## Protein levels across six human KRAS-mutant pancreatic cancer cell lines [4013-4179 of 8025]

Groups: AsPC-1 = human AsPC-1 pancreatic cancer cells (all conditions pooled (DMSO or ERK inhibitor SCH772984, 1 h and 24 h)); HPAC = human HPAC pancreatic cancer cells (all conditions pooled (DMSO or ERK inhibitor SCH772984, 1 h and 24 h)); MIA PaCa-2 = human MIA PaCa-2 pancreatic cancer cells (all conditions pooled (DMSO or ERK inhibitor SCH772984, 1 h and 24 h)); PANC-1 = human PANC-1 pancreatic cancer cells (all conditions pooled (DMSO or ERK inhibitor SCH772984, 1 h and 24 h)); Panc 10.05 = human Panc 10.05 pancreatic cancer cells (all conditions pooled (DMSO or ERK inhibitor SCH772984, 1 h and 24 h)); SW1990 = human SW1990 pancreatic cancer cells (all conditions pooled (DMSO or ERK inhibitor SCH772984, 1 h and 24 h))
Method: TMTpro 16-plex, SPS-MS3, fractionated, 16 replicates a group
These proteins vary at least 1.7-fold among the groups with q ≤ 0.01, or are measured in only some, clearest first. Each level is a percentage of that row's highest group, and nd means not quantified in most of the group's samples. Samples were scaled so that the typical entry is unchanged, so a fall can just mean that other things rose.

| gene | description | AsPC-1 | HPAC | MIA PaCa-2 | PANC-1 | Panc 10.05 | SW1990 |
| --- | --- | --- | --- | --- | --- | --- | --- |
| L2HGDH | L-2-hydroxyglutarate dehydrogenase, mitochondrial | 18 | 28 | 50 | 18 | 100 | 17 |
| ZBTB38 | Zinc finger and BTB domain-containing protein 38 | 5 | nd | 100 | nd | nd | 81 |
| ACADM | Medium-chain specific acyl-CoA dehydrogenase, mitochondrial | 100 | 100 | 51 | 84 | 17 | 46 |
| ZNF467 | Zinc finger protein 467 | nd | nd | 100 | 14 | nd | 22 |
| TOLLIP | Toll-interacting protein | 86 | 81 | 17 | 100 | 31 | 36 |
| TSPO | Translocator protein | 97 | 100 | 17 | 19 | 32 | 21 |
| SH3GLB1 | Endophilin-B1 | 32 | 47 | 17 | 100 | 35 | 44 |
| RNF181 | E3 ubiquitin-protein ligase RNF181 | 39 | 17 | 57 | 49 | 100 | 53 |
| SNRPC | U1 small nuclear ribonucleoprotein C | 56 | 32 | 48 | 20 | 17 | 100 |
| B4GALT7 | Beta-1,4-galactosyltransferase 7 | 100 | nd | 52 | 94 | 89 | 17 |
| NOCT | Nocturnin | nd | nd | 16 | 100 | nd | nd |
| UQCRB | Cytochrome b-c1 complex subunit 7 | 100 | 43 | 29 | 57 | 17 | 79 |
| RNF146 | E3 ubiquitin-protein ligase RNF146 | nd | 17 | 55 | 100 | nd | nd |
| CD2BP2 | CD2 antigen cytoplasmic tail-binding protein 2 | 65 | 22 | 100 | 99 | 17 | 62 |
| TIMM8B | Mitochondrial import inner membrane translocase subunit Tim8 B | 86 | 36 | 100 | 22 | 17 | 35 |
| MYH11 | Myosin-11 | 17 | 100 | 28 | nd | 41 | 87 |
| NUDT3 | Diphosphoinositol polyphosphate phosphohydrolase 1 | 36 | 27 | 47 | 100 | 17 | 60 |
| RPN2 | Dolichyl-diphosphooligosaccharide--protein glycosyltransferase subunit 2 | 60 | 100 | 29 | 61 | 37 | 17 |
| LACTB | Serine beta-lactamase-like protein LACTB, mitochondrial | 100 | 65 | 21 | 94 | 17 | 68 |
| MAP7D1 | MAP7 domain-containing protein 1 | 27 | 34 | 89 | 86 | 17 | 100 |
| MINDY1 | Ubiquitin carboxyl-terminal hydrolase MINDY-1 | 52 | nd | 100 | 17 | nd | nd |
| RBMS1 | RNA-binding motif, single-stranded-interacting protein 1 | 97 | 99 | 22 | 42 | 17 | 100 |
| YES1 | Tyrosine-protein kinase Yes | 61 | 17 | 46 | 100 | 92 | 20 |
| COMMD10 | COMM domain-containing protein 10 | 56 | 41 | 93 | 100 | 31 | 17 |
| MCM3AP | Germinal-center associated nuclear protein | 36 | 22 | 100 | 30 | 43 | 17 |
| SGO2 | Shugoshin 2 | 17 | 34 | nd | 100 | nd | 34 |
| ZNF121 | Zinc finger protein 121 | nd | nd | 100 | 14 | nd | nd |
| EIF4G3 | Eukaryotic translation initiation factor 4 gamma 3 | 44 | 57 | 52 | 100 | 17 | 41 |
| FBXO45 | F-box/SPRY domain-containing protein 1 | nd | 100 | 17 | 20 | nd | nd |
| DESI2 | Deubiquitinase DESI2 | 100 | 37 | 82 | 17 | nd | nd |
| SCLT1 | Sodium channel and clathrin linker 1 | 27 | nd | 46 | 100 | nd | 17 |
| TRIM4 | E3 ubiquitin-protein ligase TRIM4 | 43 | 32 | 17 | 70 | 100 | 78 |
| ARFGAP3 | ADP-ribosylation factor GTPase-activating protein 3 | 45 | 61 | 31 | 36 | 17 | 100 |
| POLD3 | DNA polymerase delta subunit 3 | 17 | 23 | 35 | 40 | 100 | 87 |
| PGAM5 | Serine/threonine-protein phosphatase PGAM5, mitochondrial | 22 | 20 | 100 | 41 | 17 | 59 |
| VPS37C | Vacuolar protein sorting-associated protein 37C | 100 | 86 | nd | 44 | 17 | 92 |
| BNIP1 | Vesicle transport protein SEC20 | 100 | 17 | 35 | 49 | 58 | 65 |
| ACADVL | Very long-chain specific acyl-CoA dehydrogenase, mitochondrial | 100 | 42 | 45 | 17 | 26 | 82 |
| PLCG2 | 1-phosphatidylinositol 4,5-bisphosphate phosphodiesterase gamma-2 | 25 | nd | 27 | 17 | 100 | 50 |
| NFKBIA | NF-kappa-B inhibitor alpha | nd | 100 | 20 | nd | 12 | nd |
| AKAP10 | A-kinase anchor protein 10, mitochondrial | 26 | 33 | 56 | 100 | 17 | 47 |
| NAPEPLD | N-acyl-phosphatidylethanolamine-hydrolyzing phospholipase D | 100 | nd | nd | nd | nd | 8 |
| TEX264 | Testis-expressed protein 264 | 51 | 66 | 20 | 100 | 31 | 17 |
| CNOT6L | CCR4-NOT transcription complex subunit 6-like | 17 | 31 | 21 | 18 | 100 | 19 |
| PLP2 | Proteolipid protein 2 | 41 | 17 | 25 | 22 | 100 | 17 |
| IFT22 | Intraflagellar transport protein 22 homolog | 23 | 31 | 100 | 24 | nd | 17 |
| ARHGEF5 | Rho guanine nucleotide exchange factor 5 | 19 | 53 | 17 | 57 | 100 | 23 |
| VPS37B | Vacuolar protein sorting-associated protein 37B | 100 | 92 | 23 | 86 | 75 | 17 |
| USP16 | Ubiquitin carboxyl-terminal hydrolase 16 | 19 | 24 | 100 | 41 | 17 | 67 |
| RRP15 | RRP15-like protein | 43 | 34 | 28 | 100 | 17 | 55 |
| ISOC2 | Isochorismatase domain-containing protein 2 | 66 | 31 | 33 | 100 | 28 | 17 |
| CHCHD1 | Small ribosomal subunit protein mS37 | 61 | 91 | 100 | 72 | 78 | 17 |
| NFYC | Nuclear transcription factor Y subunit gamma | 20 | 59 | 37 | 52 | 100 | 17 |
| TMEM222 | Transmembrane protein 222 | 69 | 72 | 17 | 100 | nd | nd |
| TMEM68 | DGAT1/2-independent enzyme synthesizing storage lipids | 100 | 36 | 29 | 19 | 70 | 18 |
| DCP1A | mRNA-decapping enzyme 1A | 18 | 52 | 100 | 30 | 48 | 29 |
| DPAGT1 | UDP-N-acetylglucosamine--dolichyl-phosphate N-acetylglucosaminephosphotransferase | 100 | 80 | 57 | 73 | 44 | 18 |
| OMA1 | Metalloendopeptidase OMA1, mitochondrial | 67 | 98 | 100 | 90 | 27 | 18 |
| COMMD9 | COMM domain-containing protein 9 | 40 | 67 | 45 | 100 | 41 | 18 |
| DDRGK1 | DDRGK domain-containing protein 1 | 71 | 18 | 46 | 100 | 18 | 21 |
| FDXR | NADPH:adrenodoxin oxidoreductase, mitochondrial | 47 | 47 | 79 | 28 | 18 | 100 |
| TGFBI | Transforming growth factor-beta-induced protein ig-h3 | 18 | 21 | nd | 31 | 21 | 100 |
| ACBD7 | Acyl-CoA-binding domain-containing protein 7 | nd | 100 | 96 | nd | 18 | 46 |
| G6PD | Glucose-6-phosphate 1-dehydrogenase | 31 | 44 | 18 | 59 | 25 | 100 |
| LGALSL | Galectin-related protein | 73 | 100 | 62 | 18 | 73 | 26 |
| SIRT5 | NAD-dependent protein deacylase sirtuin-5, mitochondrial | 25 | 100 | 28 | 19 | 64 | 18 |
| CINP | Cyclin-dependent kinase 2-interacting protein | 75 | 18 | 46 | nd | 64 | 100 |
| WDR83 | WD repeat domain-containing protein 83 | 18 | 40 | 81 | 100 | 18 | 31 |
| EIF4H | Eukaryotic translation initiation factor 4H | 45 | 18 | 21 | 38 | 32 | 100 |
| SCO1 | Protein SCO1 homolog, mitochondrial | 25 | 26 | 100 | 39 | 52 | 18 |
| FXYD5 | FXYD domain-containing ion transport regulator 5 | nd | 100 | nd | nd | 56 | 10 |
| LRATD2 | Protein LRATD2 | 28 | 18 | nd | nd | 100 | 18 |
| METTL2A | tRNA N(3)-cytidine methyltransferase METTL2A | 37 | 100 | nd | 15 | nd | nd |
| MYO18A | Unconventional myosin-XVIIIa | 100 | 34 | 75 | 18 | 32 | 96 |
| GATB | Glutamyl-tRNA(Gln) amidotransferase subunit B, mitochondrial | 100 | 18 | 62 | 34 | 34 | 27 |
| SRR | Serine racemase | nd | 42 | 100 | 18 | nd | 21 |
| SPCS2 | Signal peptidase complex subunit 2 | 56 | 75 | 18 | 53 | 41 | 100 |
| MAPK8 | Mitogen-activated protein kinase 8 | 20 | 68 | 60 | 100 | 23 | 18 |
| ZPR1 | Zinc finger protein ZPR1 | 46 | 30 | 61 | 100 | 71 | 18 |
| HMGN4 | High mobility group nucleosome-binding domain-containing protein 4 | 37 | 18 | 100 | 88 | 77 | 35 |
| NIPSNAP2 | Protein NipSnap homolog 2 | 18 | 31 | 65 | 100 | 20 | 37 |
| TAF11 | Transcription initiation factor TFIID subunit 11 | nd | nd | nd | 16 | nd | 100 |
| BCR | Breakpoint cluster region protein | 37 | 100 | 66 | 18 | 26 | 40 |
| HCCS | Holocytochrome c-type synthase | 29 | 18 | 61 | 55 | 53 | 100 |
| RPF1 | Ribosome production factor 1 | 18 | 33 | 100 | 61 | 51 | 20 |
| EHBP1L1 | EH domain-binding protein 1-like protein 1 | 100 | 61 | 24 | 83 | 18 | 75 |
| PIGH | Phosphatidylinositol N-acetylglucosaminyltransferase subunit H | 39 | nd | 18 | nd | nd | 100 |
| PIK3R1 | Phosphatidylinositol 3-kinase regulatory subunit alpha | 23 | 83 | nd | 37 | 100 | 18 |
| IFT52 | Intraflagellar transport protein 52 homolog | 18 | nd | 100 | nd | nd | 60 |
| MYO1E | Unconventional myosin-Ie | 100 | 62 | 18 | 64 | 84 | 23 |
| KATNB1 | Katanin p80 WD40 repeat-containing subunit B1 | 18 | nd | 100 | nd | 31 | 39 |
| CDCP1 | CUB domain-containing protein 1 | 100 | 69 | 18 | 51 | 27 | 33 |
| ATP11C | Phospholipid-transporting ATPase IG | 37 | 40 | 26 | 100 | 18 | 100 |
| PAAT | ATPase PAAT | nd | 18 | 30 | 100 | nd | 19 |
| RBMS2 | RNA-binding motif, single-stranded-interacting protein 2 | 50 | 18 | 32 | 54 | 100 | 37 |
| MBOAT1 | Membrane-bound glycerophospholipid O-acyltransferase 1 | 46 | 100 | nd | nd | 18 | 26 |
| SETD9 | SET domain-containing protein 9 | nd | 100 | 18 | 54 | 81 | nd |
| AMOTL2 | Angiomotin-like protein 2 | 100 | 18 | 57 | 64 | 64 | 70 |
| FAM171A1 | Protein FAM171A1 | nd | nd | 100 | nd | nd | 10 |
| PRDM2 | PR domain zinc finger protein 2 | 100 | 18 | nd | 37 | 33 | 18 |
| HERC4 | Probable E3 ubiquitin-protein ligase HERC4 | 38 | 92 | 18 | 78 | 100 | 27 |
| RAN | GTP-binding nuclear protein Ran | 28 | 18 | 27 | 18 | 80 | 100 |
| PLPP1 | Phospholipid phosphatase 1 | 18 | 87 | 100 | 88 | nd | 19 |
| ARID4B | AT-rich interactive domain-containing protein 4B | 51 | 100 | 68 | 71 | 73 | 18 |
| FYTTD1 | UAP56-interacting factor | 48 | 20 | 65 | 100 | 18 | 70 |
| DTD1 | D-aminoacyl-tRNA deacylase 1 | 49 | 47 | 29 | 18 | 100 | 56 |
| SNX11 | Sorting nexin-11 | 41 | 18 | 50 | 100 | 42 | nd |
| MVD | Diphosphomevalonate decarboxylase | 21 | 27 | 24 | 18 | 100 | 43 |
| CCDC22 | Coiled-coil domain-containing protein 22 | 100 | 18 | 18 | 32 | 23 | 18 |
| NUDCD1 | NudC domain-containing protein 1 | 74 | 100 | 18 | 92 | 82 | 89 |
| ARHGEF10 | Rho guanine nucleotide exchange factor 10 | 42 | 18 | nd | 24 | 100 | 85 |
| MED19 | Mediator of RNA polymerase II transcription subunit 19 | 46 | 54 | 18 | 32 | 100 | 18 |
| RBM34 | RNA-binding protein 34 | 18 | 35 | 39 | 100 | 52 | 49 |
| MIEF1 | Mitochondrial dynamics protein MIEF1 | 67 | 26 | 18 | 28 | nd | 100 |
| AP4E1 | AP-4 complex subunit epsilon-1 | 100 | 20 | 97 | 87 | 18 | 26 |
| RHOT1 | Mitochondrial Rho GTPase 1 | 100 | 18 | 34 | 71 | 79 | 91 |
| LAMP1 | Lysosome-associated membrane glycoprotein 1 | 63 | 70 | 32 | 18 | 80 | 100 |
| SLC41A3 | Solute carrier family 41 member 3 | nd | 100 | 18 | nd | 20 | 67 |
| HSD17B11 | Estradiol 17-beta-dehydrogenase 11 | 89 | 55 | 24 | 18 | 20 | 100 |
| MPRIP | Myosin phosphatase Rho-interacting protein | 47 | 40 | 18 | 22 | 24 | 100 |
| PCBD1 | Pterin-4-alpha-carbinolamine dehydratase | 100 | 23 | 69 | 64 | 44 | 18 |
| GOPC | Golgi-associated PDZ and coiled-coil motif-containing protein | 18 | 30 | 36 | 100 | 18 | 43 |
| COX6C | Cytochrome c oxidase subunit 6C | 30 | 100 | 37 | 100 | 18 | 73 |
| PLEC | Plectin | 54 | 85 | 18 | 32 | 78 | 100 |
| VPS26B | Vacuolar protein sorting-associated protein 26B | 92 | 20 | 38 | 62 | 100 | 18 |
| YEATS4 | YEATS domain-containing protein 4 | 100 | 68 | 57 | 78 | 28 | 18 |
| WDR70 | WD repeat-containing protein 70 | 23 | 100 | 49 | 39 | 18 | 20 |
| ARFGEF1 | Brefeldin A-inhibited guanine nucleotide-exchange protein 1 | 48 | 39 | 18 | 50 | 100 | 34 |
| RIOX2 | Ribosomal oxygenase 2 | 18 | 23 | 50 | 100 | 31 | 44 |
| TIGAR | Fructose-2,6-bisphosphatase TIGAR | 18 | 65 | 49 | 44 | 75 | 100 |
| BORCS7 | BLOC-1-related complex subunit 7 | 26 | 18 | 100 | 46 | 73 | nd |
| PRMT3 | Protein arginine N-methyltransferase 3 | 78 | 18 | 78 | 96 | 100 | 37 |
| WDR54 | WD repeat-containing protein 54 | nd | 18 | 100 | 18 | nd | 29 |
| SLC25A5 | ADP/ATP translocase 2 | 89 | 74 | 18 | 22 | 100 | 36 |
| IREB2 | Iron-responsive element-binding protein 2 | 100 | 52 | 18 | 30 | 30 | 23 |
| LONP2 | Lon protease homolog 2, peroxisomal | 18 | 20 | 100 | 46 | 39 | 28 |
| NFRKB | Nuclear factor related to kappa-B-binding protein | 44 | 100 | 29 | 35 | 31 | 18 |
| TRAPPC10 | Trafficking protein particle complex subunit 10 | 100 | 98 | 97 | 18 | 74 | 54 |
| BSCL2 | Seipin | 100 | nd | 27 | 95 | nd | 18 |
| SNX5 | Sorting nexin-5 | 90 | 53 | 58 | 100 | 66 | 18 |
| ARL2 | ADP-ribosylation factor-like protein 2 | 37 | 53 | 100 | 38 | 18 | 71 |
| STRN4 | Striatin-4 | 22 | 59 | 26 | 26 | 18 | 100 |
| INIP | SOSS complex subunit C | 41 | 28 | 36 | 18 | 100 | 22 |
| PIP5K1A | Phosphatidylinositol 4-phosphate 5-kinase type-1 alpha | 18 | 19 | 61 | 100 | 45 | 41 |
| SETD7 | Histone-lysine N-methyltransferase SETD7 | 27 | 53 | 31 | 38 | 100 | 18 |
| SNX2 | Sorting nexin-2 | 59 | 100 | 77 | 51 | 71 | 18 |
| PEX1 | Peroxisomal ATPase PEX1 | 74 | 18 | 18 | 22 | 100 | 33 |
| KTI12 | Protein KTI12 homolog | 21 | 18 | 96 | 100 | 74 | 57 |
| KDM3A | Lysine-specific demethylase 3A | 20 | 27 | 100 | 25 | 18 | 29 |
| SAR1A | Small COPII coat GTPase SAR1A | 18 | 30 | 26 | 53 | 60 | 100 |
| RING1 | E3 ubiquitin-protein ligase RING1 | 33 | 68 | 27 | 64 | 18 | 100 |
| NUTF2 | Nuclear transport factor 2 | 19 | 27 | 26 | 24 | 18 | 100 |
| PPIL2 | RING-type E3 ubiquitin-protein ligase PPIL2 | 59 | 63 | 100 | 44 | 18 | 96 |
| PPP4R3B | Serine/threonine-protein phosphatase 4 regulatory subunit 3B | 44 | 100 | 39 | 93 | 19 | 18 |
| EEIG1 | Early estrogen-induced gene 1 protein | 59 | 36 | 23 | 100 | 18 | nd |
| ADRM1 | Proteasomal ubiquitin receptor ADRM1 | 50 | 92 | 44 | 100 | 18 | 89 |
| KDM1B | Lysine-specific histone demethylase 2 | 100 | 64 | 73 | 18 | 53 | 20 |
| RCL1 | RNA 3'-terminal phosphate cyclase-like protein | 33 | 65 | 66 | 44 | 18 | 100 |
| TRIM38 | E3 ubiquitin-protein ligase TRIM38 | 20 | 20 | 18 | 31 | 100 | 75 |
| NAPG | Gamma-soluble NSF attachment protein | 33 | 23 | 18 | 31 | 42 | 100 |
| TPM4 | Tropomyosin alpha-4 chain | 32 | 38 | 72 | 18 | 27 | 100 |
| DTX3L | E3 ubiquitin-protein ligase DTX3L | 18 | 36 | 28 | 36 | 100 | 86 |
| MPC2 | Mitochondrial pyruvate carrier 2 | 100 | 59 | 18 | 57 | 55 | 72 |
| MACROH2A2 | Core histone macro-H2A.2 | 18 | 100 | 98 | 20 | 26 | 58 |
| EIF4EBP2 | Eukaryotic translation initiation factor 4E-binding protein 2 | 76 | 100 | 27 | 39 | 18 | nd |
| TTI1 | TELO2-interacting protein 1 homolog | 25 | 33 | 48 | 18 | 37 | 100 |
| MRPL16 | Large ribosomal subunit protein uL16m | 85 | 18 | 100 | 48 | 39 | 56 |